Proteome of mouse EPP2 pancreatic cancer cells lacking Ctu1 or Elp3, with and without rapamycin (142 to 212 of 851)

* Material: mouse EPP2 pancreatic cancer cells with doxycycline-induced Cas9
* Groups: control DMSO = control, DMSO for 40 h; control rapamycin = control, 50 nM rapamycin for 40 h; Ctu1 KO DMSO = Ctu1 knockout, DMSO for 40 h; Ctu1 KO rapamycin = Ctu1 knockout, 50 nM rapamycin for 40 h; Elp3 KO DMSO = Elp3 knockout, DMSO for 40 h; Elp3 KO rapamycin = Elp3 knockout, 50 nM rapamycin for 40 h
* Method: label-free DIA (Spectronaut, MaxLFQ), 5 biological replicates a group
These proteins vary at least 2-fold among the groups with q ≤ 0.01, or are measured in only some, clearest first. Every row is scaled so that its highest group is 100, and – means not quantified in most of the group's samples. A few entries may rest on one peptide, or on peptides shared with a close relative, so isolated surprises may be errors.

* Brip1 Fanconi anemia group J protein homolog; control DMSO = 100, control rapamycin = 82, Ctu1 KO DMSO = 85, Ctu1 KO rapamycin = 49, Elp3 KO DMSO = 70, Elp3 KO rapamycin = 44
* Abhd16a Phosphatidylserine lipase ABHD16A; control DMSO = 44, control rapamycin = 61, Ctu1 KO DMSO = 62, Ctu1 KO rapamycin = 96, Elp3 KO DMSO = 67, Elp3 KO rapamycin = 100
* Magoh Protein mago nashi homolog; control DMSO = 100, control rapamycin = 88, Ctu1 KO DMSO = 83, Ctu1 KO rapamycin = 48, Elp3 KO DMSO = 68, Elp3 KO rapamycin = 45
* Knop1 Lysine-rich nucleolar protein 1; control DMSO = 100, control rapamycin = 66, Ctu1 KO DMSO = 71, Ctu1 KO rapamycin = 36, Elp3 KO DMSO = 67, Elp3 KO rapamycin = 40
* ENSEMBL:ENSBTAP00000016046 taurus) similar to fibulin-1 C isoform 1; control DMSO = 19, control rapamycin = 59, Ctu1 KO DMSO = 35, Ctu1 KO rapamycin = 100, Elp3 KO DMSO = 32, Elp3 KO rapamycin = 68
* Knstrn Small kinetochore-associated protein; control DMSO = 100, control rapamycin = 95, Ctu1 KO DMSO = 91, Ctu1 KO rapamycin = 46, Elp3 KO DMSO = 78, Elp3 KO rapamycin = 36
* Atad5 ATPase family AAA domain-containing protein 5; control DMSO = 100, control rapamycin = 79, Ctu1 KO DMSO = 85, Ctu1 KO rapamycin = 44, Elp3 KO DMSO = 78, Elp3 KO rapamycin = 43
* Capn2 Calpain-2 catalytic subunit; control DMSO = 44, control rapamycin = 59, Ctu1 KO DMSO = 60, Ctu1 KO rapamycin = 100, Elp3 KO DMSO = 68, Elp3 KO rapamycin = 100
* Gss Glutathione synthetase; control DMSO = 47, control rapamycin = 66, Ctu1 KO DMSO = 61, Ctu1 KO rapamycin = 95, Elp3 KO DMSO = 70, Elp3 KO rapamycin = 100
* Ube2o (E3-independent) E2 ubiquitin-conjugating enzyme UBE2O; control DMSO = 100, control rapamycin = 74, Ctu1 KO DMSO = 88, Ctu1 KO rapamycin = 53, Elp3 KO DMSO = 79, Elp3 KO rapamycin = 47
* Dlec1 Deleted in lung and esophageal cancer protein 1 homolog; control DMSO = 100, control rapamycin = 75, Ctu1 KO DMSO = 79, Ctu1 KO rapamycin = 37, Elp3 KO DMSO = 75, Elp3 KO rapamycin = 28
* Hnrnpdl Heterogeneous nuclear ribonucleoprotein D-like; control DMSO = 100, control rapamycin = 71, Ctu1 KO DMSO = 71, Ctu1 KO rapamycin = 37, Elp3 KO DMSO = 58, Elp3 KO rapamycin = 38
* Inf2 Inverted formin-2; control DMSO = 46, control rapamycin = 64, Ctu1 KO DMSO = 61, Ctu1 KO rapamycin = 97, Elp3 KO DMSO = 68, Elp3 KO rapamycin = 100
* Dnajc15 DnaJ homolog subfamily C member 15; control DMSO = 100, control rapamycin = 68, Ctu1 KO DMSO = 78, Ctu1 KO rapamycin = 33, Elp3 KO DMSO = 61, Elp3 KO rapamycin = 37
* Lclat1 Lysocardiolipin acyltransferase 1; control DMSO = 45, control rapamycin = 59, Ctu1 KO DMSO = 64, Ctu1 KO rapamycin = 99, Elp3 KO DMSO = 72, Elp3 KO rapamycin = 100
* Camk2d Calcium/calmodulin-dependent protein kinase type II subunit delta; control DMSO = 41, control rapamycin = 55, Ctu1 KO DMSO = 54, Ctu1 KO rapamycin = 90, Elp3 KO DMSO = 64, Elp3 KO rapamycin = 100
* H1-1 Histone H1.1; control DMSO = 100, control rapamycin = 45, Ctu1 KO DMSO = 94, Ctu1 KO rapamycin = 40, Elp3 KO DMSO = 82, Elp3 KO rapamycin = 38
* Rrm1 Ribonucleoside-diphosphate reductase large subunit; control DMSO = 100, control rapamycin = 92, Ctu1 KO DMSO = 100, Ctu1 KO rapamycin = 57, Elp3 KO DMSO = 95, Elp3 KO rapamycin = 50
* Triobp TRIO and F-actin-binding protein; control DMSO = 45, control rapamycin = 61, Ctu1 KO DMSO = 61, Ctu1 KO rapamycin = 100, Elp3 KO DMSO = 62, Elp3 KO rapamycin = 97
* Ppp3ca Protein phosphatase 3 catalytic subunit alpha; control DMSO = 42, control rapamycin = 58, Ctu1 KO DMSO = 53, Ctu1 KO rapamycin = 88, Elp3 KO DMSO = 66, Elp3 KO rapamycin = 100
* Scd2 Stearoyl-CoA desaturase 2; control DMSO = 100, control rapamycin = 80, Ctu1 KO DMSO = 84, Ctu1 KO rapamycin = 40, Elp3 KO DMSO = 60, Elp3 KO rapamycin = 34
* Sorbs3 Vinexin; control DMSO = 34, control rapamycin = 51, Ctu1 KO DMSO = 47, Ctu1 KO rapamycin = 100, Elp3 KO DMSO = 47, Elp3 KO rapamycin = 100
* Cks2 Cyclin-dependent kinases regulatory subunit 2; control DMSO = 100, control rapamycin = 98, Ctu1 KO DMSO = 76, Ctu1 KO rapamycin = 24, Elp3 KO DMSO = 59, Elp3 KO rapamycin = 21
* Arl6ip6 ADP-ribosylation factor-like protein 6-interacting protein 6; control DMSO = 100, control rapamycin = 88, Ctu1 KO DMSO = 70, Ctu1 KO rapamycin = 36, Elp3 KO DMSO = 56, Elp3 KO rapamycin = 35
* Rin1 Ras and Rab interactor 1; control DMSO = 44, control rapamycin = 57, Ctu1 KO DMSO = 56, Ctu1 KO rapamycin = 100, Elp3 KO DMSO = 64, Elp3 KO rapamycin = 91
* Plk1 Serine/threonine-protein kinase PLK1; control DMSO = 100, control rapamycin = 70, Ctu1 KO DMSO = 85, Ctu1 KO rapamycin = 42, Elp3 KO DMSO = 83, Elp3 KO rapamycin = 41
* Abhd14b Putative protein-lysine deacylase ABHD14B; control DMSO = 32, control rapamycin = 53, Ctu1 KO DMSO = 52, Ctu1 KO rapamycin = 100, Elp3 KO DMSO = 52, Elp3 KO rapamycin = 94
* Myh11 Myosin-11; control DMSO = 44, control rapamycin = 63, Ctu1 KO DMSO = 60, Ctu1 KO rapamycin = 99, Elp3 KO DMSO = 64, Elp3 KO rapamycin = 100
* Snx30 Sorting nexin-30; control DMSO = 39, control rapamycin = 48, Ctu1 KO DMSO = 41, Ctu1 KO rapamycin = 78, Elp3 KO DMSO = 46, Elp3 KO rapamycin = 100
* Phldb1 Pleckstrin homology-like domain family B member 1; control DMSO = 45, control rapamycin = 63, Ctu1 KO DMSO = 61, Ctu1 KO rapamycin = 100, Elp3 KO DMSO = 61, Elp3 KO rapamycin = 96
* Palld Palladin; control DMSO = 38, control rapamycin = 52, Ctu1 KO DMSO = 76, Ctu1 KO rapamycin = 100, Elp3 KO DMSO = 72, Elp3 KO rapamycin = 82
* Itpripl2 Inositol 1,4,5-trisphosphate receptor-interacting protein-like 2; control DMSO = 27, control rapamycin = 49, Ctu1 KO DMSO = 36, Ctu1 KO rapamycin = 70, Elp3 KO DMSO = 50, Elp3 KO rapamycin = 100
* Tor4a Torsin-4A; control DMSO = 30, control rapamycin = 46, Ctu1 KO DMSO = 48, Ctu1 KO rapamycin = 94, Elp3 KO DMSO = 64, Elp3 KO rapamycin = 100
* Arhgap1 Rho GTPase-activating protein 1; control DMSO = 46, control rapamycin = 66, Ctu1 KO DMSO = 63, Ctu1 KO rapamycin = 100, Elp3 KO DMSO = 73, Elp3 KO rapamycin = 98
* Mis18bp1 Mis18-binding protein 1; control DMSO = 100, control rapamycin = 77, Ctu1 KO DMSO = 63, Ctu1 KO rapamycin = 29, Elp3 KO DMSO = 59, Elp3 KO rapamycin = 35
* Itpr2 Inositol 1,4,5-trisphosphate-gated calcium channel ITPR2; control DMSO = 38, control rapamycin = 41, Ctu1 KO DMSO = 45, Ctu1 KO rapamycin = 67, Elp3 KO DMSO = 74, Elp3 KO rapamycin = 100
* Rif1 Telomere-associated protein RIF1; control DMSO = 100, control rapamycin = 74, Ctu1 KO DMSO = 76, Ctu1 KO rapamycin = 42, Elp3 KO DMSO = 75, Elp3 KO rapamycin = 44
* Srrm1 Serine/arginine repetitive matrix protein 1; control DMSO = 100, control rapamycin = 73, Ctu1 KO DMSO = 77, Ctu1 KO rapamycin = 42, Elp3 KO DMSO = 60, Elp3 KO rapamycin = 41
* Hmmr Hyaluronan mediated motility receptor; control DMSO = 100, control rapamycin = 66, Ctu1 KO DMSO = 77, Ctu1 KO rapamycin = 41, Elp3 KO DMSO = 74, Elp3 KO rapamycin = 40
* Ttk Dual specificity protein kinase TTK; control DMSO = 100, control rapamycin = 81, Ctu1 KO DMSO = 100, Ctu1 KO rapamycin = 56, Elp3 KO DMSO = 83, Elp3 KO rapamycin = 44
* Firrm FIGNL1-interacting regulator of recombination and mitosis; control DMSO = 100, control rapamycin = 94, Ctu1 KO DMSO = 91, Ctu1 KO rapamycin = 52, Elp3 KO DMSO = 88, Elp3 KO rapamycin = 45
* Cenpf Centromere protein F; control DMSO = 100, control rapamycin = 76, Ctu1 KO DMSO = 76, Ctu1 KO rapamycin = 44, Elp3 KO DMSO = 66, Elp3 KO rapamycin = 43
* Skt Sickle tail protein; control DMSO = 37, control rapamycin = 50, Ctu1 KO DMSO = 55, Ctu1 KO rapamycin = 91, Elp3 KO DMSO = 63, Elp3 KO rapamycin = 100
* Hat1 Histone acetyltransferase type B catalytic subunit; control DMSO = 100, control rapamycin = 80, Ctu1 KO DMSO = 89, Ctu1 KO rapamycin = 51, Elp3 KO DMSO = 82, Elp3 KO rapamycin = 48
* Ppm1g Protein phosphatase 1G; control DMSO = 100, control rapamycin = 63, Ctu1 KO DMSO = 85, Ctu1 KO rapamycin = 39, Elp3 KO DMSO = 78, Elp3 KO rapamycin = 39
* Myzap Myocardial zonula adherens protein; control DMSO = 16, control rapamycin = 27, Ctu1 KO DMSO = 43, Ctu1 KO rapamycin = 93, Elp3 KO DMSO = 41, Elp3 KO rapamycin = 100
* Angptl2 Angiopoietin-related protein 2; control DMSO = 45, control rapamycin = 55, Ctu1 KO DMSO = 65, Ctu1 KO rapamycin = 98, Elp3 KO DMSO = 73, Elp3 KO rapamycin = 100
* Prpf38a Pre-mRNA-splicing factor 38A; control DMSO = 100, control rapamycin = 76, Ctu1 KO DMSO = 77, Ctu1 KO rapamycin = 41, Elp3 KO DMSO = 68, Elp3 KO rapamycin = 41
* Lyar Cell growth-regulating nucleolar protein; control DMSO = 100, control rapamycin = 82, Ctu1 KO DMSO = 79, Ctu1 KO rapamycin = 46, Elp3 KO DMSO = 72, Elp3 KO rapamycin = 45
* Gnpda2 Glucosamine-6-phosphate deaminase 2; control DMSO = 34, control rapamycin = 54, Ctu1 KO DMSO = 43, Ctu1 KO rapamycin = 96, Elp3 KO DMSO = 45, Elp3 KO rapamycin = 100
* Dcaf13 DDB1- and CUL4-associated factor 13; control DMSO = 100, control rapamycin = 71, Ctu1 KO DMSO = 85, Ctu1 KO rapamycin = 48, Elp3 KO DMSO = 69, Elp3 KO rapamycin = 40
* Fggy FGGY carbohydrate kinase domain-containing protein; control DMSO = 27, control rapamycin = 68, Ctu1 KO DMSO = 40, Ctu1 KO rapamycin = 100, Elp3 KO DMSO = 35, Elp3 KO rapamycin = 98
* Brox BRO1 domain-containing protein BROX; control DMSO = 47, control rapamycin = 60, Ctu1 KO DMSO = 55, Ctu1 KO rapamycin = 92, Elp3 KO DMSO = 58, Elp3 KO rapamycin = 100
* Ccnb2 G2/mitotic-specific cyclin-B2; control DMSO = 100, control rapamycin = 65, Ctu1 KO DMSO = 79, Ctu1 KO rapamycin = 41, Elp3 KO DMSO = 68, Elp3 KO rapamycin = 36
* Ilvbl 2-hydroxyacyl-CoA lyase 2; control DMSO = 37, control rapamycin = 47, Ctu1 KO DMSO = 56, Ctu1 KO rapamycin = 90, Elp3 KO DMSO = 62, Elp3 KO rapamycin = 100
* Cacybp Calcyclin-binding protein; control DMSO = 100, control rapamycin = 81, Ctu1 KO DMSO = 72, Ctu1 KO rapamycin = 48, Elp3 KO DMSO = 69, Elp3 KO rapamycin = 50
* Dlgap5 Disks large-associated protein 5; control DMSO = 100, control rapamycin = 89, Ctu1 KO DMSO = 68, Ctu1 KO rapamycin = 49, Elp3 KO DMSO = 59, Elp3 KO rapamycin = 45
* Vps13a Intermembrane lipid transfer protein VPS13A; control DMSO = 100, control rapamycin = 77, Ctu1 KO DMSO = 79, Ctu1 KO rapamycin = 53, Elp3 KO DMSO = 69, Elp3 KO rapamycin = 50
* S100a11 Protein S100-A11; control DMSO = 32, control rapamycin = 56, Ctu1 KO DMSO = 50, Ctu1 KO rapamycin = 100, Elp3 KO DMSO = 46, Elp3 KO rapamycin = 84
* Capg Macrophage-capping protein; control DMSO = 39, control rapamycin = 62, Ctu1 KO DMSO = 52, Ctu1 KO rapamycin = 100, Elp3 KO DMSO = 58, Elp3 KO rapamycin = 100
* Slc7a5 Large neutral amino acids transporter small subunit 1; control DMSO = 56, control rapamycin = 27, Ctu1 KO DMSO = 57, Ctu1 KO rapamycin = 53, Elp3 KO DMSO = 100, Elp3 KO rapamycin = 65
* Anxa5 Annexin A5; control DMSO = 39, control rapamycin = 69, Ctu1 KO DMSO = 55, Ctu1 KO rapamycin = 100, Elp3 KO DMSO = 61, Elp3 KO rapamycin = 96
* Mtus1 Microtubule-associated tumor suppressor 1 homolog; control DMSO = 41, control rapamycin = 65, Ctu1 KO DMSO = 61, Ctu1 KO rapamycin = 100, Elp3 KO DMSO = 61, Elp3 KO rapamycin = 92
* Bud13 BUD13 homolog; control DMSO = 100, control rapamycin = 71, Ctu1 KO DMSO = 69, Ctu1 KO rapamycin = 43, Elp3 KO DMSO = 64, Elp3 KO rapamycin = 40
* Cyp4f16 Cytochrome P450 CYP4F16; control DMSO = 44, control rapamycin = 61, Ctu1 KO DMSO = 53, Ctu1 KO rapamycin = 100, Elp3 KO DMSO = 59, Elp3 KO rapamycin = 94
* Selenoh Selenoprotein H; control DMSO = 31, control rapamycin = 44, Ctu1 KO DMSO = 75, Ctu1 KO rapamycin = 100, Elp3 KO DMSO = 82, Elp3 KO rapamycin = 78
* Dynlt3 Dynein light chain Tctex-type 3; control DMSO = 22, control rapamycin = 46, Ctu1 KO DMSO = 29, Ctu1 KO rapamycin = 100, Elp3 KO DMSO = 44, Elp3 KO rapamycin = 66
* Rnf14 E3 ubiquitin-protein ligase RNF14; control DMSO = 41, control rapamycin = 60, Ctu1 KO DMSO = 58, Ctu1 KO rapamycin = 100, Elp3 KO DMSO = 57, Elp3 KO rapamycin = 95
* Strbp Spermatid perinuclear RNA-binding protein; control DMSO = 100, control rapamycin = 76, Ctu1 KO DMSO = 75, Ctu1 KO rapamycin = 50, Elp3 KO DMSO = 67, Elp3 KO rapamycin = 49
* Amdhd2 N-acetylglucosamine-6-phosphate deacetylase; control DMSO = 40, control rapamycin = 60, Ctu1 KO DMSO = 44, Ctu1 KO rapamycin = 93, Elp3 KO DMSO = 51, Elp3 KO rapamycin = 100
* Clk3 Dual specificity protein kinase CLK3; control DMSO = 100, control rapamycin = 70, Ctu1 KO DMSO = 75, Ctu1 KO rapamycin = 45, Elp3 KO DMSO = 60, Elp3 KO rapamycin = 44